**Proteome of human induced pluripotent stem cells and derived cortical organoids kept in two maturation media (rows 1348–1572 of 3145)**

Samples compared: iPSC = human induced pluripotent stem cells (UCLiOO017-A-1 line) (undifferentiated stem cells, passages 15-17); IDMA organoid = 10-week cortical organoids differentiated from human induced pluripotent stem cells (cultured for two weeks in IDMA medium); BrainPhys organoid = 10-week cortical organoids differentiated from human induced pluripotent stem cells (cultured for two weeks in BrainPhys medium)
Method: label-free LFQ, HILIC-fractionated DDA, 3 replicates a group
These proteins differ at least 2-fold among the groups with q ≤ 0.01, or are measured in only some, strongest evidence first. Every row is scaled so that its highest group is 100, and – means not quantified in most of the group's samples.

PPP2R2D, Serine/threonine-protein phosphatase 2A 55 kDa regulatory subunit B delta isoform [Q66LE6] | iPSC = 21, IDMA organoid = 66, BrainPhys organoid = 100
EIF3F, Eukaryotic translation initiation factor 3 subunit F [O00303] | iPSC = 100, IDMA organoid = 37, BrainPhys organoid = 25
LRRC7, Leucine-rich repeat-containing protein 7 [Q96NW7] | iPSC = –, IDMA organoid = 100, BrainPhys organoid = 20
VPS16, Vacuolar protein sorting-associated protein 16 homolog [Q9H269] | iPSC = 30, IDMA organoid = 59, BrainPhys organoid = 100
ATP2A2, Sarcoplasmic/endoplasmic reticulum calcium ATPase 2 [P16615] | iPSC = 26, IDMA organoid = 69, BrainPhys organoid = 100
TAF7, Transcription initiation factor TFIID subunit 7 [Q15545] | iPSC = 100, IDMA organoid = 14, BrainPhys organoid = –
XPNPEP1, Xaa-Pro aminopeptidase 1 [Q9NQW7] | iPSC = 30, IDMA organoid = 97, BrainPhys organoid = 100
AP2A1, AP-2 complex subunit alpha-1 [O95782] | iPSC = 28, IDMA organoid = 100, BrainPhys organoid = 97
GABARAPL2, Gamma-aminobutyric acid receptor-associated protein-like 2 [P60520] | iPSC = 30, IDMA organoid = 100, BrainPhys organoid = 68
NDUFB4, NADH dehydrogenase [ubiquinone] 1 beta subcomplex subunit 4 [O95168] | iPSC = 29, IDMA organoid = 48, BrainPhys organoid = 100
HECTD1, E3 ubiquitin-protein ligase HECTD1 [Q9ULT8] | iPSC = 100, IDMA organoid = 49, BrainPhys organoid = 28
PNN, Pinin [Q9H307] | iPSC = 100, IDMA organoid = 40, BrainPhys organoid = 27
ANAPC5, Anaphase-promoting complex subunit 5 [Q9UJX4] | iPSC = 100, IDMA organoid = 20, BrainPhys organoid = 33
CERT1, Ceramide transfer protein [Q9Y5P4] | iPSC = 100, IDMA organoid = 32, BrainPhys organoid = 28
RALGAPB, Ral GTPase-activating protein subunit beta [Q86X10] | iPSC = 32, IDMA organoid = 100, BrainPhys organoid = 93
KCTD3, BTB/POZ domain-containing protein KCTD3 [Q9Y597] | iPSC = 100, IDMA organoid = 18, BrainPhys organoid = –
SEZ6L2, Seizure 6-like protein 2 [Q6UXD5] | iPSC = 17, IDMA organoid = 100, BrainPhys organoid = 82
EHD3, EH domain-containing protein 3 [Q9NZN3] | iPSC = 20, IDMA organoid = 43, BrainPhys organoid = 100
RCC1, Regulator of chromosome condensation [P18754] | iPSC = 100, IDMA organoid = 35, BrainPhys organoid = 30
MINPP1, Multiple inositol polyphosphate phosphatase 1 [Q9UNW1] | iPSC = 100, IDMA organoid = 20, BrainPhys organoid = –
CSTF1, Cleavage stimulation factor subunit 1 [Q05048] | iPSC = 100, IDMA organoid = 33, BrainPhys organoid = 25
DCTN4, Dynactin subunit 4 [Q9UJW0] | iPSC = 31, IDMA organoid = 96, BrainPhys organoid = 100
SPOCK3, Testican-3 [Q9BQ16] | iPSC = –, IDMA organoid = 14, BrainPhys organoid = 100
SLC25A3, Solute carrier family 25 member 3 [Q00325] | iPSC = 23, IDMA organoid = 100, BrainPhys organoid = 82
RABEP1, Rab GTPase-binding effector protein 1 [Q15276] | iPSC = 32, IDMA organoid = 96, BrainPhys organoid = 100
ACOT1/ACOT2, Acyl-coenzyme A thioesterase 1 [Q86TX2] | iPSC = 20, IDMA organoid = 27, BrainPhys organoid = 100
CDK2AP1, Cyclin-dependent kinase 2-associated protein 1 [O14519] | iPSC = 100, IDMA organoid = 22, BrainPhys organoid = –
SLC27A3, Long-chain fatty acid transport protein 3 [Q5K4L6] | iPSC = 100, IDMA organoid = 51, BrainPhys organoid = 25
PDHB, Pyruvate dehydrogenase E1 component subunit beta, mitochondrial [P11177] | iPSC = 17, IDMA organoid = 53, BrainPhys organoid = 100
ORC4, Origin recognition complex subunit 4 [O43929] | iPSC = 100, IDMA organoid = 25, BrainPhys organoid = 24
CDC23, Cell division cycle protein 23 homolog [Q9UJX2] | iPSC = 100, IDMA organoid = 20, BrainPhys organoid = 30
RPTOR, Regulatory-associated protein of mTOR [Q8N122] | iPSC = 27, IDMA organoid = 79, BrainPhys organoid = 100
SLC44A2, Choline transporter-like protein 2 [Q8IWA5] | iPSC = 25, IDMA organoid = 99, BrainPhys organoid = 100
RPL9, Large ribosomal subunit protein uL6 [P32969] | iPSC = 100, IDMA organoid = 22, BrainPhys organoid = 18
PTPRZ1, Receptor-type tyrosine-protein phosphatase zeta [P23471] | iPSC = 24, IDMA organoid = 100, BrainPhys organoid = 28
MAPK1, Mitogen-activated protein kinase 1 [P28482] | iPSC = 25, IDMA organoid = 100, BrainPhys organoid = 73
DAXX, Death domain-associated protein 6 [Q9UER7] | iPSC = 100, IDMA organoid = 12, BrainPhys organoid = 14
GALNT1, Polypeptide N-acetylgalactosaminyltransferase 1 [Q10472] | iPSC = 100, IDMA organoid = 26, BrainPhys organoid = 25
SMAD4, Mothers against decapentaplegic homolog 4 [Q13485] | iPSC = 100, IDMA organoid = 58, BrainPhys organoid = 25
RPL27, Large ribosomal subunit protein eL27 [P61353] | iPSC = 100, IDMA organoid = 41, BrainPhys organoid = 27
SHROOM2, Protein Shroom2 [Q13796] | iPSC = 100, IDMA organoid = 22, BrainPhys organoid = 24
URI1, Unconventional prefoldin RPB5 interactor 1 [O94763] | iPSC = 100, IDMA organoid = 25, BrainPhys organoid = –
SLC38A1, Sodium-coupled neutral amino acid symporter 1 [Q9H2H9] | iPSC = 34, IDMA organoid = 20, BrainPhys organoid = 100
FHL3, Four and a half LIM domains protein 3 [Q13643] | iPSC = 100, IDMA organoid = 30, BrainPhys organoid = 25
MAPK3, Mitogen-activated protein kinase 3 [P27361] | iPSC = 23, IDMA organoid = 100, BrainPhys organoid = 71
TMEM30A, Cell cycle control protein 50A [Q9NV96] | iPSC = 26, IDMA organoid = 94, BrainPhys organoid = 100
ENY2, Transcription and mRNA export factor ENY2 [Q9NPA8] | iPSC = 100, IDMA organoid = 63, BrainPhys organoid = 20
TFRC, Transferrin receptor protein 1 [P02786] | iPSC = 60, IDMA organoid = 30, BrainPhys organoid = 100
HMGCS1, Hydroxymethylglutaryl-CoA synthase, cytoplasmic [Q01581] | iPSC = 54, IDMA organoid = 100, BrainPhys organoid = 26
ZNF24, Zinc finger protein 24 [P17028] | iPSC = 100, IDMA organoid = 22, BrainPhys organoid = –
TAF6, Transcription initiation factor TFIID subunit 6 [P49848] | iPSC = 100, IDMA organoid = 18, BrainPhys organoid = 22
TLK2, Serine/threonine-protein kinase tousled-like 2 [Q86UE8] | iPSC = 100, IDMA organoid = 28, BrainPhys organoid = 18
TRIM33, E3 ubiquitin-protein ligase TRIM33 [Q9UPN9] | iPSC = 100, IDMA organoid = 42, BrainPhys organoid = 24
DNPH1, 5-hydroxymethyl-dUMP N-hydrolase [O43598] | iPSC = 28, IDMA organoid = 100, BrainPhys organoid = 49
CTSA, Lysosomal protective protein [P10619] | iPSC = 22, IDMA organoid = 45, BrainPhys organoid = 100
PARS2, Probable proline--tRNA ligase, mitochondrial [Q7L3T8] | iPSC = 22, IDMA organoid = 45, BrainPhys organoid = 100
LSM6, U6 snRNA-associated Sm-like protein LSm6 [P62312] | iPSC = 100, IDMA organoid = 73, BrainPhys organoid = 26
RBM6, RNA-binding protein 6 [P78332] | iPSC = 100, IDMA organoid = 14, BrainPhys organoid = 16
DHCR24, Delta(24)-sterol reductase [Q15392] | iPSC = 100, IDMA organoid = 28, BrainPhys organoid = 38
SMARCA4, SWI/SNF-related matrix-associated actin-dependent regulator of chromatin subfamily A member 4 [P51532] | iPSC = 100, IDMA organoid = 38, BrainPhys organoid = 28
PIH1D1, PIH1 domain-containing protein 1 [Q9NWS0] | iPSC = 100, IDMA organoid = 46, BrainPhys organoid = 23
JUP, Junction plakoglobin [P14923] | iPSC = 100, IDMA organoid = 33, BrainPhys organoid = 30
ZC3H7A, Zinc finger CCCH domain-containing protein 7A [Q8IWR0] | iPSC = 100, IDMA organoid = 38, BrainPhys organoid = 20
SH3GLB2, Endophilin-B2 [Q9NR46] | iPSC = 26, IDMA organoid = 100, BrainPhys organoid = 68
KPNA6, Importin subunit alpha-7 [O60684] | iPSC = 100, IDMA organoid = 26, BrainPhys organoid = 54
STAU1, Double-stranded RNA-binding protein Staufen homolog 1 [O95793] | iPSC = 100, IDMA organoid = 34, BrainPhys organoid = 20
EZR, Ezrin [P15311] | iPSC = 100, IDMA organoid = 27, BrainPhys organoid = 23
ASRGL1, Isoaspartyl peptidase/L-asparaginase [Q7L266] | iPSC = 23, IDMA organoid = 90, BrainPhys organoid = 100
GAN, Gigaxonin [Q9H2C0] | iPSC = 22, IDMA organoid = 100, BrainPhys organoid = 65
SPATS2, Spermatogenesis-associated serine-rich protein 2 [Q86XZ4] | iPSC = 100, IDMA organoid = 27, BrainPhys organoid = –
RPS18, Small ribosomal subunit protein uS13 [P62269] | iPSC = 100, IDMA organoid = 51, BrainPhys organoid = 24
RPL10A, Large ribosomal subunit protein uL1 [P62906] | iPSC = 100, IDMA organoid = 39, BrainPhys organoid = 32
CAPZA1, F-actin-capping protein subunit alpha-1 [P52907] | iPSC = 100, IDMA organoid = 37, BrainPhys organoid = 30
FNBP1, Formin-binding protein 1 [Q96RU3] | iPSC = 100, IDMA organoid = 46, BrainPhys organoid = 22
SMG7, Nonsense-mediated mRNA decay factor SMG7 [Q92540] | iPSC = 100, IDMA organoid = 23, BrainPhys organoid = –
GNAI3, Guanine nucleotide-binding protein G(i) subunit alpha-3 [P08754] | iPSC = 23, IDMA organoid = 65, BrainPhys organoid = 100
AGPAT1, 1-acyl-sn-glycerol-3-phosphate acyltransferase alpha [Q99943] | iPSC = 17, IDMA organoid = 50, BrainPhys organoid = 100
PITRM1, Presequence protease, mitochondrial [Q5JRX3] | iPSC = 33, IDMA organoid = 62, BrainPhys organoid = 100
RIC8A, Chaperone Ric-8A [Q9NPQ8] | iPSC = 30, IDMA organoid = 98, BrainPhys organoid = 100
CCP110, Centriolar coiled-coil protein of 110 kDa [O43303] | iPSC = 17, IDMA organoid = 100, BrainPhys organoid = 61
KMT2A, Histone-lysine N-methyltransferase 2A [Q03164] | iPSC = 100, IDMA organoid = 15, BrainPhys organoid = –
MRPL18, Large ribosomal subunit protein uL18m [Q9H0U6] | iPSC = 23, IDMA organoid = 43, BrainPhys organoid = 100
RAB3A, Ras-related protein Rab-3A [P20336] | iPSC = –, IDMA organoid = 33, BrainPhys organoid = 100
CAMK2G, Calcium/calmodulin-dependent protein kinase type II subunit gamma [Q13555] | iPSC = 23, IDMA organoid = 100, BrainPhys organoid = 55
KHDRBS3, KH domain-containing, RNA-binding, signal transduction-associated protein 3 [O75525] | iPSC = 25, IDMA organoid = 100, BrainPhys organoid = 62
MRPS10, Small ribosomal subunit protein uS10m [P82664] | iPSC = 29, IDMA organoid = 66, BrainPhys organoid = 100
USP34, Ubiquitin carboxyl-terminal hydrolase 34 [Q70CQ2] | iPSC = 100, IDMA organoid = 15, BrainPhys organoid = 33
PNP, Purine nucleoside phosphorylase [P00491] | iPSC = 100, IDMA organoid = 18, BrainPhys organoid = 26
SMAD5, Mothers against decapentaplegic homolog 5 [Q99717] | iPSC = 100, IDMA organoid = 25, BrainPhys organoid = –
ZSCAN18, Zinc finger and SCAN domain-containing protein 18 [Q8TBC5] | iPSC = 25, IDMA organoid = 100, BrainPhys organoid = 40
RBBP7, Histone-binding protein RBBP7 [Q16576] | iPSC = 100, IDMA organoid = 51, BrainPhys organoid = 30
UBR7, Putative E3 ubiquitin-protein ligase UBR7 [Q8N806] | iPSC = 100, IDMA organoid = 24, BrainPhys organoid = –
GET3, ATPase GET3 [O43681] | iPSC = 30, IDMA organoid = 81, BrainPhys organoid = 100
N4BP2, NEDD4-binding protein 2 [Q86UW6] | iPSC = 100, IDMA organoid = 25, BrainPhys organoid = –
ITPR1, Inositol 1,4,5-trisphosphate-gated calcium channel ITPR1 [Q14643] | iPSC = –, IDMA organoid = 15, BrainPhys organoid = 100
NOP10, H/ACA ribonucleoprotein complex subunit 3 [Q9NPE3] | iPSC = 100, IDMA organoid = 23, BrainPhys organoid = –
PPAT, Amidophosphoribosyltransferase [Q06203] | iPSC = 100, IDMA organoid = 43, BrainPhys organoid = 21
LRPAP1, Alpha-2-macroglobulin receptor-associated protein [P30533] | iPSC = 100, IDMA organoid = 56, BrainPhys organoid = 29
SOX2, Transcription factor SOX-2 [P48431] | iPSC = 100, IDMA organoid = 25, BrainPhys organoid = –
CFI, Complement factor I [P05156] | iPSC = –, IDMA organoid = 21, BrainPhys organoid = 100
INTS3, Integrator complex subunit 3 [Q68E01] | iPSC = 100, IDMA organoid = 25, BrainPhys organoid = 33
RRM2, Ribonucleoside-diphosphate reductase subunit M2 [P31350] | iPSC = 100, IDMA organoid = 19, BrainPhys organoid = –
ZW10, Centromere/kinetochore protein zw10 homolog [O43264] | iPSC = 100, IDMA organoid = 28, BrainPhys organoid = 34
ASCC2, Activating signal cointegrator 1 complex subunit 2 [Q9H1I8] | iPSC = 100, IDMA organoid = 25, BrainPhys organoid = 31
GBA2, Non-lysosomal glucosylceramidase [Q9HCG7] | iPSC = 26, IDMA organoid = 65, BrainPhys organoid = 100
PCDHGB6, Protocadherin gamma-B6 [Q9Y5F9] | iPSC = 13, IDMA organoid = 100, BrainPhys organoid = 27
TMX2, Thioredoxin-related transmembrane protein 2 [Q9Y320] | iPSC = 100, IDMA organoid = 29, BrainPhys organoid = 22
PKP4, Plakophilin-4 [Q99569] | iPSC = 100, IDMA organoid = 19, BrainPhys organoid = 17
ARID4B, AT-rich interactive domain-containing protein 4B [Q4LE39] | iPSC = 100, IDMA organoid = 21, BrainPhys organoid = 27
HDHD3, Haloacid dehalogenase-like hydrolase domain-containing protein 3 [Q9BSH5] | iPSC = 24, IDMA organoid = 50, BrainPhys organoid = 100
CDK11B, Cyclin-dependent kinase 11B [P21127] | iPSC = 100, IDMA organoid = 46, BrainPhys organoid = 30
RPL13, Large ribosomal subunit protein eL13 [P26373] | iPSC = 100, IDMA organoid = 30, BrainPhys organoid = 24
TUBB4B, Tubulin beta-4B chain [P68371] | iPSC = 25, IDMA organoid = 81, BrainPhys organoid = 100
NAV3, Neuron navigator 3 [Q8IVL0] | iPSC = –, IDMA organoid = 100, BrainPhys organoid = 19
B3GAT3, Galactosylgalactosylxylosylprotein 3-beta-glucuronosyltransferase 3 [O94766] | iPSC = 23, IDMA organoid = 100, BrainPhys organoid = 73
DDX46, Probable ATP-dependent RNA helicase DDX46 [Q7L014] | iPSC = 100, IDMA organoid = 52, BrainPhys organoid = 29
SNX5, Sorting nexin-5 [Q9Y5X3] | iPSC = 100, IDMA organoid = 37, BrainPhys organoid = 24
MMUT, Methylmalonyl-CoA mutase, mitochondrial [P22033] | iPSC = 26, IDMA organoid = 49, BrainPhys organoid = 100
ETFB, Electron transfer flavoprotein subunit beta [P38117] | iPSC = 29, IDMA organoid = 53, BrainPhys organoid = 100
ARFGEF3, Brefeldin A-inhibited guanine nucleotide-exchange protein 3 [Q5TH69] | iPSC = 28, IDMA organoid = 88, BrainPhys organoid = 100
PDPK1/PDPK2P, 3-phosphoinositide-dependent protein kinase 1 [O15530] | iPSC = 32, IDMA organoid = 85, BrainPhys organoid = 100
DECR1, 2,4-dienoyl-CoA reductase [(3E)-enoyl-CoA-producing], mitochondrial [Q16698] | iPSC = 30, IDMA organoid = 69, BrainPhys organoid = 100
ANKS1A, Ankyrin repeat and SAM domain-containing protein 1A [Q92625] | iPSC = 100, IDMA organoid = 27, BrainPhys organoid = 28
NMRAL1, NmrA-like family domain-containing protein 1 [Q9HBL8] | iPSC = 100, IDMA organoid = 20, BrainPhys organoid = 19
CORO1C, Coronin-1C [Q9ULV4] | iPSC = 26, IDMA organoid = 100, BrainPhys organoid = 68
EXOC3, Exocyst complex component 3 [O60645] | iPSC = 33, IDMA organoid = 100, BrainPhys organoid = 94
EXOSC2, Exosome complex component RRP4 [Q13868] | iPSC = 100, IDMA organoid = 17, BrainPhys organoid = –
SUN2, SUN domain-containing protein 2 [Q9UH99] | iPSC = 24, IDMA organoid = 61, BrainPhys organoid = 100
ARPC2, Actin-related protein 2/3 complex subunit 2 [O15144] | iPSC = 28, IDMA organoid = 78, BrainPhys organoid = 100
WDR43, WD repeat-containing protein 43 [Q15061] | iPSC = 100, IDMA organoid = 20, BrainPhys organoid = 20
PUF60, Poly(U)-binding-splicing factor PUF60 [Q9UHX1] | iPSC = 100, IDMA organoid = 41, BrainPhys organoid = 30
CLPX, ATP-dependent clpX-like chaperone, mitochondrial [O76031] | iPSC = 100, IDMA organoid = 30, BrainPhys organoid = 56
FXR2, RNA-binding protein FXR2 [P51116] | iPSC = 31, IDMA organoid = 78, BrainPhys organoid = 100
TAOK1, Serine/threonine-protein kinase TAO1 [Q7L7X3] | iPSC = 33, IDMA organoid = 100, BrainPhys organoid = 91
STARD3NL, STARD3 N-terminal-like protein [O95772] | iPSC = 28, IDMA organoid = 100, BrainPhys organoid = 93
VPS13D, Intermembrane lipid transfer protein VPS13D [Q5THJ4] | iPSC = 27, IDMA organoid = 100, BrainPhys organoid = 96
RPL7, Large ribosomal subunit protein uL30 [P18124] | iPSC = 100, IDMA organoid = 41, BrainPhys organoid = 27
TRAFD1, TRAF-type zinc finger domain-containing protein 1 [O14545] | iPSC = 82, IDMA organoid = 100, BrainPhys organoid = 26
OVCA2, Esterase OVCA2 [Q8WZ82] | iPSC = 100, IDMA organoid = 15, BrainPhys organoid = –
CDS2, Phosphatidate cytidylyltransferase 2 [O95674] | iPSC = 19, IDMA organoid = 42, BrainPhys organoid = 100
PTDSS2, Phosphatidylserine synthase 2 [Q9BVG9] | iPSC = 29, IDMA organoid = 66, BrainPhys organoid = 100
NDUFB5, NADH dehydrogenase [ubiquinone] 1 beta subcomplex subunit 5, mitochondrial [O43674] | iPSC = 26, IDMA organoid = 54, BrainPhys organoid = 100
EXOC2, Exocyst complex component 2 [Q96KP1] | iPSC = 34, IDMA organoid = 100, BrainPhys organoid = 97
PDHA1, Pyruvate dehydrogenase E1 component subunit alpha, somatic form, mitochondrial [P08559] | iPSC = 28, IDMA organoid = 57, BrainPhys organoid = 100
SNX7, Sorting nexin-7 [Q9UNH6] | iPSC = 18, IDMA organoid = 100, BrainPhys organoid = 60
RAB4A, Ras-related protein Rab-4A [P20338] | iPSC = 29, IDMA organoid = 96, BrainPhys organoid = 100
RDX, Radixin [P35241] | iPSC = 100, IDMA organoid = 82, BrainPhys organoid = 25
CTR9, RNA polymerase-associated protein CTR9 homolog [Q6PD62] | iPSC = 100, IDMA organoid = 30, BrainPhys organoid = 22
UBE2K, Ubiquitin-conjugating enzyme E2 K [P61086] | iPSC = 100, IDMA organoid = 39, BrainPhys organoid = 29
TRIM27, Zinc finger protein RFP [P14373] | iPSC = 100, IDMA organoid = 51, BrainPhys organoid = 25
GTF2E1, General transcription factor IIE subunit 1 [P29083] | iPSC = 100, IDMA organoid = 24, BrainPhys organoid = 46
CCDC22, Coiled-coil domain-containing protein 22 [O60826] | iPSC = 31, IDMA organoid = 100, BrainPhys organoid = 93
RPL31, Large ribosomal subunit protein eL31 [P62899] | iPSC = 100, IDMA organoid = 42, BrainPhys organoid = 27
GMPS, GMP synthase [glutamine-hydrolyzing] [P49915] | iPSC = 100, IDMA organoid = 38, BrainPhys organoid = 36
SETD1A, Histone-lysine N-methyltransferase SETD1A [O15047] | iPSC = 100, IDMA organoid = 29, BrainPhys organoid = 22
CLU, Clusterin [P10909] | iPSC = 28, IDMA organoid = 58, BrainPhys organoid = 100
PRMT3, Protein arginine N-methyltransferase 3 [O60678] | iPSC = 100, IDMA organoid = 24, BrainPhys organoid = 21
UBXN2B, UBX domain-containing protein 2B [Q14CS0] | iPSC = 26, IDMA organoid = 100, BrainPhys organoid = 73
NAGK, N-acetyl-D-glucosamine kinase [Q9UJ70] | iPSC = 33, IDMA organoid = 81, BrainPhys organoid = 100
U2SURP, U2 snRNP-associated SURP motif-containing protein [O15042] | iPSC = 100, IDMA organoid = 36, BrainPhys organoid = 27
QDPR, Dihydropteridine reductase [P09417] | iPSC = 26, IDMA organoid = 100, BrainPhys organoid = 62
CHN2, Beta-chimaerin [P52757] | iPSC = –, IDMA organoid = 23, BrainPhys organoid = 100
THEM6, Protein THEM6 [Q8WUY1] | iPSC = –, IDMA organoid = 24, BrainPhys organoid = 100
NME3, Nucleoside diphosphate kinase 3 [Q13232] | iPSC = 32, IDMA organoid = 73, BrainPhys organoid = 100
CAPN5, Calpain-5 [O15484] | iPSC = 28, IDMA organoid = 100, BrainPhys organoid = 83
LSM12, Protein LSM12 [Q3MHD2] | iPSC = 100, IDMA organoid = 28, BrainPhys organoid = 40
LSM14A, Protein LSM14 homolog A [Q8ND56] | iPSC = 100, IDMA organoid = 52, BrainPhys organoid = 26
SRSF9, Serine/arginine-rich splicing factor 9 [Q13242] | iPSC = 100, IDMA organoid = 69, BrainPhys organoid = 31
CIAO2B, Cytosolic iron-sulfur assembly component 2B [Q9Y3D0] | iPSC = 100, IDMA organoid = 30, BrainPhys organoid = 32
ALG13, UDP-N-acetylglucosamine transferase subunit ALG13 [Q9NP73] | iPSC = 100, IDMA organoid = 20, BrainPhys organoid = –
SMC1A, Structural maintenance of chromosomes protein 1A [Q14683] | iPSC = 100, IDMA organoid = 74, BrainPhys organoid = 31
TRIM25, E3 ubiquitin/ISG15 ligase TRIM25 [Q14258] | iPSC = 100, IDMA organoid = 22, BrainPhys organoid = 38
RCN1, Reticulocalbin-1 [Q15293] | iPSC = 100, IDMA organoid = 42, BrainPhys organoid = 29
PAPSS1, Bifunctional 3'-phosphoadenosine 5'-phosphosulfate synthase 1 [O43252] | iPSC = 100, IDMA organoid = 36, BrainPhys organoid = 26
RPF1, Ribosome production factor 1 [Q9H9Y2] | iPSC = 100, IDMA organoid = 45, BrainPhys organoid = 16
CHERP, Calcium homeostasis endoplasmic reticulum protein [Q8IWX8] | iPSC = 100, IDMA organoid = 59, BrainPhys organoid = 32
RABGAP1L, Rab GTPase-activating protein 1-like [Q5R372] | iPSC = 28, IDMA organoid = 100, BrainPhys organoid = 51
ARMCX2, Armadillo repeat-containing X-linked protein 2 [Q7L311] | iPSC = 100, IDMA organoid = 19, BrainPhys organoid = 19
NDUFA9, NADH dehydrogenase [ubiquinone] 1 alpha subcomplex subunit 9, mitochondrial [Q16795] | iPSC = 30, IDMA organoid = 76, BrainPhys organoid = 100
DOCK1, Dedicator of cytokinesis protein 1 [Q14185] | iPSC = 100, IDMA organoid = 25, BrainPhys organoid = –
SAP130, Histone deacetylase complex subunit SAP130 [Q9H0E3] | iPSC = 100, IDMA organoid = 53, BrainPhys organoid = 28
VPS45, Vacuolar protein sorting-associated protein 45 [Q9NRW7] | iPSC = 31, IDMA organoid = 100, BrainPhys organoid = 79
C11orf68, UPF0696 protein C11orf68 [Q9H3H3] | iPSC = 29, IDMA organoid = 100, BrainPhys organoid = 87
RAB2B, Ras-related protein Rab-2B [Q8WUD1] | iPSC = 26, IDMA organoid = 100, BrainPhys organoid = 88
MYO1B, Unconventional myosin-Ib [O43795] | iPSC = 100, IDMA organoid = 22, BrainPhys organoid = 19
ACACA, Acetyl-CoA carboxylase 1 [Q13085] | iPSC = 100, IDMA organoid = 32, BrainPhys organoid = 31
FSD1, Fibronectin type III and SPRY domain-containing protein 1 [Q9BTV5] | iPSC = 32, IDMA organoid = 100, BrainPhys organoid = 85
STMN2, Stathmin-2 [Q93045] | iPSC = –, IDMA organoid = 100, BrainPhys organoid = 27
NIPSNAP1, Protein NipSnap homolog 1 [Q9BPW8] | iPSC = 28, IDMA organoid = 57, BrainPhys organoid = 100
SORL1, Sortilin-related receptor [Q92673] | iPSC = 100, IDMA organoid = 24, BrainPhys organoid = 47
HTATSF1, 17S U2 SnRNP complex component HTATSF1 [O43719] | iPSC = 100, IDMA organoid = 52, BrainPhys organoid = 29
NUB1, NEDD8 ultimate buster 1 [Q9Y5A7] | iPSC = 100, IDMA organoid = 18, BrainPhys organoid = –
KTN1, Kinectin [Q86UP2] | iPSC = 100, IDMA organoid = 70, BrainPhys organoid = 27
ITGB1, Integrin beta-1 [P05556] | iPSC = 100, IDMA organoid = 30, BrainPhys organoid = 28
ARMT1, Damage-control phosphatase ARMT1 [Q9H993] | iPSC = 100, IDMA organoid = 16, BrainPhys organoid = 20
ATP1A1, Sodium/potassium-transporting ATPase subunit alpha-1 [P05023] | iPSC = 28, IDMA organoid = 67, BrainPhys organoid = 100
TBCB, Tubulin-folding cofactor B [Q99426] | iPSC = 24, IDMA organoid = 100, BrainPhys organoid = 70
ACTL6A, Actin-like protein 6A [O96019] | iPSC = 100, IDMA organoid = 27, BrainPhys organoid = –
CMAS, N-acylneuraminate cytidylyltransferase [Q8NFW8] | iPSC = 24, IDMA organoid = 100, BrainPhys organoid = 84
EIF3H, Eukaryotic translation initiation factor 3 subunit H [O15372] | iPSC = 100, IDMA organoid = 38, BrainPhys organoid = 31
INPPL1, Phosphatidylinositol 3,4,5-trisphosphate 5-phosphatase 2 [O15357] | iPSC = 100, IDMA organoid = 26, BrainPhys organoid = 38
CALU, Calumenin [O43852] | iPSC = 100, IDMA organoid = 27, BrainPhys organoid = 73
THOC7, THO complex subunit 7 [Q6I9Y2] | iPSC = 100, IDMA organoid = 24, BrainPhys organoid = –
RPS27L, Ribosomal protein eS27-like [Q71UM5] | iPSC = 100, IDMA organoid = 82, BrainPhys organoid = 24
SYNM, Synemin [O15061] | iPSC = –, IDMA organoid = 25, BrainPhys organoid = 100
H3-7, Histone H3-7 [Q5TEC6] | iPSC = 31, IDMA organoid = 66, BrainPhys organoid = 100
MTHFD1, C-1-tetrahydrofolate synthase, cytoplasmic [P11586] | iPSC = 100, IDMA organoid = 35, BrainPhys organoid = 35
NACAD, NAC-alpha domain-containing protein 1 [O15069] | iPSC = 18, IDMA organoid = 100, BrainPhys organoid = 31
FASTKD2, FAST kinase domain-containing protein 2, mitochondrial [Q9NYY8] | iPSC = 100, IDMA organoid = –, BrainPhys organoid = 23
THRAP3, Thyroid hormone receptor-associated protein 3 [Q9Y2W1] | iPSC = 100, IDMA organoid = 51, BrainPhys organoid = 35
RNPEP, Aminopeptidase B [Q9H4A4] | iPSC = 100, IDMA organoid = 55, BrainPhys organoid = 28
RNGTT, mRNA-capping enzyme [O60942] | iPSC = 100, IDMA organoid = 29, BrainPhys organoid = 19
DGUOK, Deoxyguanosine kinase, mitochondrial [Q16854] | iPSC = 23, IDMA organoid = 64, BrainPhys organoid = 100
SCAMP1, Secretory carrier-associated membrane protein 1 [O15126] | iPSC = 29, IDMA organoid = 100, BrainPhys organoid = 99
MBOAT7, Membrane-bound acylglycerophosphatidylinositol O-acyltransferase MBOAT7 [Q96N66] | iPSC = 32, IDMA organoid = 74, BrainPhys organoid = 100
SLC27A4, Long-chain fatty acid transport protein 4 [Q6P1M0] | iPSC = 27, IDMA organoid = 59, BrainPhys organoid = 100
VTA1, Vacuolar protein sorting-associated protein VTA1 homolog [Q9NP79] | iPSC = 28, IDMA organoid = 100, BrainPhys organoid = 49
ABLIM1, Actin-binding LIM protein 1 [O14639] | iPSC = 26, IDMA organoid = 100, BrainPhys organoid = 55
TMEM9, Proton-transporting V-type ATPase complex assembly regulator TMEM9 [Q9P0T7] | iPSC = 28, IDMA organoid = 82, BrainPhys organoid = 100
RPS2, Small ribosomal subunit protein uS5 [P15880] | iPSC = 100, IDMA organoid = 37, BrainPhys organoid = 31
PCMT1, Protein-L-isoaspartate(D-aspartate) O-methyltransferase [P22061] | iPSC = 32, IDMA organoid = 100, BrainPhys organoid = 72
PDAP1, 28 kDa heat- and acid-stable phosphoprotein [Q13442] | iPSC = 100, IDMA organoid = 34, BrainPhys organoid = 25
LEMD3, Inner nuclear membrane protein Man1 [Q9Y2U8] | iPSC = 100, IDMA organoid = 29, BrainPhys organoid = 25
METTL13, eEF1A lysine and N-terminal methyltransferase [Q8N6R0] | iPSC = 100, IDMA organoid = 19, BrainPhys organoid = 38
VDAC1, Non-selective voltage-gated ion channel VDAC1 [P21796] | iPSC = 28, IDMA organoid = 64, BrainPhys organoid = 100